## Protein levels in Staphylococcus aureus USA300 JE2 and four monensin-resistant mutants (1 to 89 of 537)

Monensin is an ionophore used as a livestock feed additive. It disturbs bacterial sodium and potassium balance. Resistant mutants of the methicillin-resistant S. aureus strain USA300 JE2 were selected on monensin plates, and several carry mutations in general transcriptional regulators, including the purine synthesis repressor PurR. The susceptible parent and four of these mutants were grown in Mueller-Hinton broth to mid-exponential phase and compared by whole-cell proteomics.

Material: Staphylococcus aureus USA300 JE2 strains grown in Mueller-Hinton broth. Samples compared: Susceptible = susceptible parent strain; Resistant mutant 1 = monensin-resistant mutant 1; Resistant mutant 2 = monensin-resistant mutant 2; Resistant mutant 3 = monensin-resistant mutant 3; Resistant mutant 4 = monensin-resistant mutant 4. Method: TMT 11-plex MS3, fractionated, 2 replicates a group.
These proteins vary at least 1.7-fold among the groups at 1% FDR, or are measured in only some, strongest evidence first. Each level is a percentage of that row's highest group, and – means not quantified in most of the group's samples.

* Uncharacterized protein (SAOUHSC_01729) | Susceptible = 100, Resistant mutant 1 = 79, Resistant mutant 2 = 6, Resistant mutant 3 = 57, Resistant mutant 4 = <1
* DUF2188 domain-containing protein (SAOUHSC_02812) | Susceptible = 100, Resistant mutant 1 = 35, Resistant mutant 2 = 6, Resistant mutant 3 = 17, Resistant mutant 4 = 5
* Alkaline shock protein 23 (asp23) | Susceptible = 100, Resistant mutant 1 = 56, Resistant mutant 2 = 6, Resistant mutant 3 = 66, Resistant mutant 4 = 5
* SDR family oxidoreductase (SAOUHSC_02604) | Susceptible = 97, Resistant mutant 1 = 62, Resistant mutant 2 = 6, Resistant mutant 3 = 100, Resistant mutant 4 = 4
* Alkaline shock response membrane anchor protein AmaP (SAOUHSC_02443) | Susceptible = 100, Resistant mutant 1 = 54, Resistant mutant 2 = 7, Resistant mutant 3 = 56, Resistant mutant 4 = 6
* PepSY domain-containing protein (SAOUHSC_00356) | Susceptible = 100, Resistant mutant 1 = 71, Resistant mutant 2 = 9, Resistant mutant 3 = 65, Resistant mutant 4 = 6
* Membrane protein, putative (SAOUHSC_02753) | Susceptible = 94, Resistant mutant 1 = 80, Resistant mutant 2 = 6, Resistant mutant 3 = 100, Resistant mutant 4 = 3
* UPF0337 protein SAOUHSC_01730 (SAOUHSC_01730) | Susceptible = 100, Resistant mutant 1 = 92, Resistant mutant 2 = 9, Resistant mutant 3 = 95, Resistant mutant 4 = 5
* ABC transporter domain-containing protein (SAOUHSC_02820) | Susceptible = 8, Resistant mutant 1 = 11, Resistant mutant 2 = 100, Resistant mutant 3 = 23, Resistant mutant 4 = 80
* CMD domain-containing protein (SAOUHSC_02774) | Susceptible = 100, Resistant mutant 1 = 57, Resistant mutant 2 = 10, Resistant mutant 3 = 60, Resistant mutant 4 = 8
* Superoxide dismutase [Mn/Fe] 2 (sodM) | Susceptible = 8, Resistant mutant 1 = 12, Resistant mutant 2 = 100, Resistant mutant 3 = 17, Resistant mutant 4 = 73
* Fibronectin-binding protein A (fnbA) | Susceptible = 32, Resistant mutant 1 = 100, Resistant mutant 2 = 10, Resistant mutant 3 = 18, Resistant mutant 4 = 7
* DoxX family protein (SAOUHSC_02994) | Susceptible = 100, Resistant mutant 1 = 85, Resistant mutant 2 = 13, Resistant mutant 3 = 75, Resistant mutant 4 = 9
* Lactamase_B domain-containing protein (SAOUHSC_02936) | Susceptible = 92, Resistant mutant 1 = 65, Resistant mutant 2 = 14, Resistant mutant 3 = 100, Resistant mutant 4 = 9
* L-threonine dehydratase catabolic TdcB (tdcB) | Susceptible = 9, Resistant mutant 1 = 8, Resistant mutant 2 = 15, Resistant mutant 3 = 37, Resistant mutant 4 = 100
* Capsular polysaccharide synthesis enzyme Cap8F (SAOUHSC_00119) | Susceptible = 100, Resistant mutant 1 = 47, Resistant mutant 2 = 9, Resistant mutant 3 = 13, Resistant mutant 4 = 29
* DinB-like domain-containing protein (SAOUHSC_03028) | Susceptible = 96, Resistant mutant 1 = 100, Resistant mutant 2 = 7, Resistant mutant 3 = 82, Resistant mutant 4 = 7
* Uncharacterized HTH-type transcriptional regulator SAOUHSC_02645 (SAOUHSC_02645) | Susceptible = 23, Resistant mutant 1 = 100, Resistant mutant 2 = 87, Resistant mutant 3 = 11, Resistant mutant 4 = 10
* Pyruvate formate-lyase-activating enzyme (pflA) | Susceptible = 7, Resistant mutant 1 = 13, Resistant mutant 2 = 100, Resistant mutant 3 = 22, Resistant mutant 4 = 19
* RNA polymerase sigma factor (SAOUHSC_02298) | Susceptible = 100, Resistant mutant 1 = 97, Resistant mutant 2 = 59, Resistant mutant 3 = 86, Resistant mutant 4 = 10
* NAD(P)-bd_dom domain-containing protein (SAOUHSC_02387) | Susceptible = 100, Resistant mutant 1 = 75, Resistant mutant 2 = 12, Resistant mutant 3 = 73, Resistant mutant 4 = 9
* AB hydrolase-1 domain-containing protein (SAOUHSC_00619) | Susceptible = 85, Resistant mutant 1 = 86, Resistant mutant 2 = 10, Resistant mutant 3 = 100, Resistant mutant 4 = 7
* Pyruvate oxidase, putative (SAOUHSC_02849) | Susceptible = 45, Resistant mutant 1 = 37, Resistant mutant 2 = 12, Resistant mutant 3 = 100, Resistant mutant 4 = 10
* 4,4'-diapophytoene synthase (crtM) | Susceptible = 100, Resistant mutant 1 = 75, Resistant mutant 2 = 15, Resistant mutant 3 = 72, Resistant mutant 4 = 11
* Clumping factor A (clfA) | Susceptible = 100, Resistant mutant 1 = 41, Resistant mutant 2 = 12, Resistant mutant 3 = 39, Resistant mutant 4 = 11
* 4,4'-diapophytoene desaturase (4,4'-diaponeurosporene-forming) (crtN) | Susceptible = 100, Resistant mutant 1 = 83, Resistant mutant 2 = 14, Resistant mutant 3 = 59, Resistant mutant 4 = 11
* Formate acetyltransferase (pflB) | Susceptible = 12, Resistant mutant 1 = 12, Resistant mutant 2 = 21, Resistant mutant 3 = 57, Resistant mutant 4 = 100
* Putative lipid kinase SAOUHSC_00736 (SAOUHSC_00736) | Susceptible = 100, Resistant mutant 1 = 73, Resistant mutant 2 = 14, Resistant mutant 3 = 78, Resistant mutant 4 = 10
* Uncharacterized hydrolase SAOUHSC_02900 (SAOUHSC_02900) | Susceptible = 100, Resistant mutant 1 = 78, Resistant mutant 2 = 13, Resistant mutant 3 = 97, Resistant mutant 4 = 12
* Cap5O protein/UDP-N-acetyl-D-mannosaminuronic acid dehydrogenase (SAOUHSC_00128) | Susceptible = 100, Resistant mutant 1 = 53, Resistant mutant 2 = 16, Resistant mutant 3 = 12, Resistant mutant 4 = 20
* Non-specific protein-tyrosine kinase (SAOUHSC_00115) | Susceptible = 100, Resistant mutant 1 = 64, Resistant mutant 2 = 12, Resistant mutant 3 = 14, Resistant mutant 4 = 37
* Alcohol dehydrogenase (adh) | Susceptible = 9, Resistant mutant 1 = 9, Resistant mutant 2 = 15, Resistant mutant 3 = 53, Resistant mutant 4 = 100
* Tyrosine-protein phosphatase (SAOUHSC_00116) | Susceptible = 100, Resistant mutant 1 = 50, Resistant mutant 2 = 14, Resistant mutant 3 = 13, Resistant mutant 4 = 33
* ABC transporter, ATP-binding protein, putative (SAOUHSC_02754) | Susceptible = 88, Resistant mutant 1 = 77, Resistant mutant 2 = 15, Resistant mutant 3 = 100, Resistant mutant 4 = 12
* Competence protein ComK (SAOUHSC_00961) | Susceptible = 100, Resistant mutant 1 = 24, Resistant mutant 2 = 8, Resistant mutant 3 = 13, Resistant mutant 4 = 16
* Tryptophan synthase alpha chain (trpA) | Susceptible = 100, Resistant mutant 1 = 51, Resistant mutant 2 = 49, Resistant mutant 3 = 32, Resistant mutant 4 = 12
* Organic hydroperoxide resistance protein-like (SAOUHSC_00831) | Susceptible = 100, Resistant mutant 1 = 77, Resistant mutant 2 = 16, Resistant mutant 3 = 83, Resistant mutant 4 = 13
* Potassium-transporting ATPase ATP-binding subunit (kdpB) | Susceptible = 99, Resistant mutant 1 = 100, Resistant mutant 2 = 14, Resistant mutant 3 = 24, Resistant mutant 4 = 26
* Carboxylic ester hydrolase (SAOUHSC_02751) | Susceptible = 50, Resistant mutant 1 = 29, Resistant mutant 2 = 13, Resistant mutant 3 = 100, Resistant mutant 4 = 39
* DUF4352 domain-containing protein (SAOUHSC_01919) | Susceptible = 100, Resistant mutant 1 = 76, Resistant mutant 2 = 16, Resistant mutant 3 = 33, Resistant mutant 4 = 13
* 4,4'-diaponeurosporene oxygenase (crtP) | Susceptible = 100, Resistant mutant 1 = 78, Resistant mutant 2 = 18, Resistant mutant 3 = 88, Resistant mutant 4 = 15
* DUF697 domain-containing protein (SAOUHSC_01027) | Susceptible = 90, Resistant mutant 1 = 76, Resistant mutant 2 = 19, Resistant mutant 3 = 100, Resistant mutant 4 = 14
* Capsular polysaccharide biosynthesis protein, putative (SAOUHSC_00114) | Susceptible = 100, Resistant mutant 1 = 68, Resistant mutant 2 = 15, Resistant mutant 3 = 17, Resistant mutant 4 = 41
* M20_dimer domain-containing protein (SAOUHSC_00057) | Susceptible = 100, Resistant mutant 1 = 73, Resistant mutant 2 = 16, Resistant mutant 3 = 74, Resistant mutant 4 = 13
* Urease subunit alpha (ureC) | Susceptible = 100, Resistant mutant 1 = 75, Resistant mutant 2 = 14, Resistant mutant 3 = 18, Resistant mutant 4 = 13
* Aldehyde-alcohol dehydrogenase (SAOUHSC_00113) | Susceptible = 10, Resistant mutant 1 = 10, Resistant mutant 2 = 15, Resistant mutant 3 = 30, Resistant mutant 4 = 100
* Asparagine--tRNA ligase (asnS) | Susceptible = 81, Resistant mutant 1 = 83, Resistant mutant 2 = 15, Resistant mutant 3 = 78, Resistant mutant 4 = 100
* Potassium-transporting ATPase KdpC subunit (kdpC) | Susceptible = 100, Resistant mutant 1 = 96, Resistant mutant 2 = 16, Resistant mutant 3 = 26, Resistant mutant 4 = 29
* Alanine dehydrogenase 1 (ald1) | Susceptible = 16, Resistant mutant 1 = 15, Resistant mutant 2 = 23, Resistant mutant 3 = 38, Resistant mutant 4 = 100
* N-(2-amino-2-carboxyethyl)-L-glutamate synthase (sbnA) | Susceptible = 10, Resistant mutant 1 = 16, Resistant mutant 2 = 54, Resistant mutant 3 = 13, Resistant mutant 4 = 100
* YtxH domain-containing protein (SAOUHSC_01869) | Susceptible = 100, Resistant mutant 1 = 73, Resistant mutant 2 = 18, Resistant mutant 3 = 63, Resistant mutant 4 = 16
* ATP-dependent Clp protease ATP-binding subunit ClpL (clpL) | Susceptible = 60, Resistant mutant 1 = 48, Resistant mutant 2 = 17, Resistant mutant 3 = 100, Resistant mutant 4 = 19
* UDP-N-acetylglucosamine 2-epimerase (SAOUHSC_00120) | Susceptible = 100, Resistant mutant 1 = 54, Resistant mutant 2 = 17, Resistant mutant 3 = 20, Resistant mutant 4 = 36
* Phosphoribosylaminoimidazole-succinocarboxamide synthase (purC) | Susceptible = 17, Resistant mutant 1 = 100, Resistant mutant 2 = 44, Resistant mutant 3 = 40, Resistant mutant 4 = 43
* Uncharacterized protein (SAOUHSC_00134) | Susceptible = 89, Resistant mutant 1 = 100, Resistant mutant 2 = 21, Resistant mutant 3 = 61, Resistant mutant 4 = 18
* Adenylosuccinate synthetase (purA) | Susceptible = 18, Resistant mutant 1 = 91, Resistant mutant 2 = 90, Resistant mutant 3 = 76, Resistant mutant 4 = 100
* ACPS domain-containing protein (SAOUHSC_00145) | Susceptible = 67, Resistant mutant 1 = 100, Resistant mutant 2 = 18, Resistant mutant 3 = 50, Resistant mutant 4 = 28
* Micrococcal nuclease (SAOUHSC_00818) | Susceptible = 22, Resistant mutant 1 = 38, Resistant mutant 2 = 88, Resistant mutant 3 = 17, Resistant mutant 4 = 100
* N5-carboxyaminoimidazole ribonucleotide mutase (purE) | Susceptible = 18, Resistant mutant 1 = 100, Resistant mutant 2 = 46, Resistant mutant 3 = 42, Resistant mutant 4 = 46
* Uncharacterized protein SAOUHSC_02013 (SAOUHSC_02013) | Susceptible = 100, Resistant mutant 1 = 79, Resistant mutant 2 = 20, Resistant mutant 3 = 70, Resistant mutant 4 = 17
* Phosphoribosylformylglycinamidine synthase subunit PurQ (purQ) | Susceptible = 19, Resistant mutant 1 = 100, Resistant mutant 2 = 49, Resistant mutant 3 = 45, Resistant mutant 4 = 48
* Anthranilate synthase component I (SAOUHSC_01366) | Susceptible = 100, Resistant mutant 1 = 63, Resistant mutant 2 = 69, Resistant mutant 3 = 19, Resistant mutant 4 = 19
* N5-carboxyaminoimidazole ribonucleotide synthase (purK) | Susceptible = 19, Resistant mutant 1 = 100, Resistant mutant 2 = 46, Resistant mutant 3 = 43, Resistant mutant 4 = 50
* Bifunctional purine biosynthesis protein PurH (purH) | Susceptible = 19, Resistant mutant 1 = 100, Resistant mutant 2 = 48, Resistant mutant 3 = 47, Resistant mutant 4 = 50
* Potassium-transporting ATPase potassium-binding subunit (kdpA) | Susceptible = 97, Resistant mutant 1 = 100, Resistant mutant 2 = 18, Resistant mutant 3 = 25, Resistant mutant 4 = 29
* ABC transporter, ATP-binding protein, putative (SAOUHSC_00287) | Susceptible = 100, Resistant mutant 1 = 74, Resistant mutant 2 = 20, Resistant mutant 3 = 54, Resistant mutant 4 = 18
* Lipoprotein (SAOUHSC_00844) | Susceptible = 100, Resistant mutant 1 = 38, Resistant mutant 2 = 22, Resistant mutant 3 = 26, Resistant mutant 4 = 19
* Phosphoribosylformylglycinamidine synthase subunit PurL (purL) | Susceptible = 19, Resistant mutant 1 = 100, Resistant mutant 2 = 50, Resistant mutant 3 = 47, Resistant mutant 4 = 50
* Methionine import ATP-binding protein MetN 2 (metN2) | Susceptible = 100, Resistant mutant 1 = 31, Resistant mutant 2 = 21, Resistant mutant 3 = 26, Resistant mutant 4 = 20
* Capsular polysaccharide biosynthesis protein Cap8M (SAOUHSC_00126) | Susceptible = 100, Resistant mutant 1 = 64, Resistant mutant 2 = 13, Resistant mutant 3 = 12, Resistant mutant 4 = 23
* Phosphoribosylformylglycinamidine synthase subunit PurS (purS) | Susceptible = 17, Resistant mutant 1 = 100, Resistant mutant 2 = 48, Resistant mutant 3 = 40, Resistant mutant 4 = 43
* Amidophosphoribosyltransferase (purF) | Susceptible = 20, Resistant mutant 1 = 100, Resistant mutant 2 = 51, Resistant mutant 3 = 49, Resistant mutant 4 = 51
* Indole-3-glycerol phosphate synthase (trpC) | Susceptible = 100, Resistant mutant 1 = 49, Resistant mutant 2 = 64, Resistant mutant 3 = 20, Resistant mutant 4 = 27
* Epoxyqueuosine reductase QueH (queH) | Susceptible = 19, Resistant mutant 1 = 35, Resistant mutant 2 = 100, Resistant mutant 3 = 56, Resistant mutant 4 = 76
* Urease accessory protein UreG (ureG) | Susceptible = 100, Resistant mutant 1 = 71, Resistant mutant 2 = 22, Resistant mutant 3 = 29, Resistant mutant 4 = 19
* APC family permease (SAOUHSC_00569) | Susceptible = 95, Resistant mutant 1 = 81, Resistant mutant 2 = 22, Resistant mutant 3 = 100, Resistant mutant 4 = 20
* UDP-N-acetylglucosamine 2-epimerase (SAOUHSC_00129) | Susceptible = 100, Resistant mutant 1 = 61, Resistant mutant 2 = 24, Resistant mutant 3 = 20, Resistant mutant 4 = 41
* Putative hemin transport system permease protein HrtB (SAOUHSC_00285) | Susceptible = 100, Resistant mutant 1 = 73, Resistant mutant 2 = 20, Resistant mutant 3 = 49, Resistant mutant 4 = 17
* Capsular polysaccharide biosynthesis protein Cap5E, putative (SAOUHSC_00118) | Susceptible = 100, Resistant mutant 1 = 76, Resistant mutant 2 = 23, Resistant mutant 3 = 21, Resistant mutant 4 = 43
* Periplasmic binding protein, putative (SAOUHSC_00074) | Susceptible = 20, Resistant mutant 1 = 33, Resistant mutant 2 = 79, Resistant mutant 3 = 45, Resistant mutant 4 = 100
* Uncharacterized protein (SAOUHSC_01024) | Susceptible = 100, Resistant mutant 1 = 68, Resistant mutant 2 = 13, Resistant mutant 3 = 52, Resistant mutant 4 = 9
* Nickel-binding protein NikA (nikA) | Susceptible = 98, Resistant mutant 1 = 100, Resistant mutant 2 = 21, Resistant mutant 3 = 50, Resistant mutant 4 = 29
* Putative_PNPOx domain-containing protein (SAOUHSC_02665) | Susceptible = 100, Resistant mutant 1 = 70, Resistant mutant 2 = 23, Resistant mutant 3 = 73, Resistant mutant 4 = 21
* Aspartate-semialdehyde dehydrogenase (asd) | Susceptible = 100, Resistant mutant 1 = 46, Resistant mutant 2 = 21, Resistant mutant 3 = 25, Resistant mutant 4 = 20
* Immunodominant staphylococcal antigen B (isaB) | Susceptible = 42, Resistant mutant 1 = 100, Resistant mutant 2 = 37, Resistant mutant 3 = 34, Resistant mutant 4 = 18
* HTH merR-type domain-containing protein (SAOUHSC_02810) | Susceptible = 100, Resistant mutant 1 = 92, Resistant mutant 2 = 22, Resistant mutant 3 = 61, Resistant mutant 4 = 37
* Urease accessory protein UreE (ureE) | Susceptible = 100, Resistant mutant 1 = 77, Resistant mutant 2 = 26, Resistant mutant 3 = 31, Resistant mutant 4 = 21
* 4-hydroxy-tetrahydrodipicolinate synthase (dapA) | Susceptible = 100, Resistant mutant 1 = 47, Resistant mutant 2 = 22, Resistant mutant 3 = 27, Resistant mutant 4 = 24
* Cap5L protein/glycosyltransferase, putative (SAOUHSC_00125) | Susceptible = 100, Resistant mutant 1 = 60, Resistant mutant 2 = 23, Resistant mutant 3 = 23, Resistant mutant 4 = 45

Mutants 2 and 4 have much lower levels of Alkaline shock protein 23, AmaP and the staphyloxanthin enzymes CrtM and CrtN than the parent. These are typical sigma B-dependent stress proteins, which suggests reduced sigma B activity in these two mutants. Pyruvate formate-lyase and its activating enzyme rise in mutant 2 or 4, and capsule synthesis enzymes fall in most mutants. Each mutant is an independent isolate carrying its own set of mutations, so not every difference need relate to monensin resistance.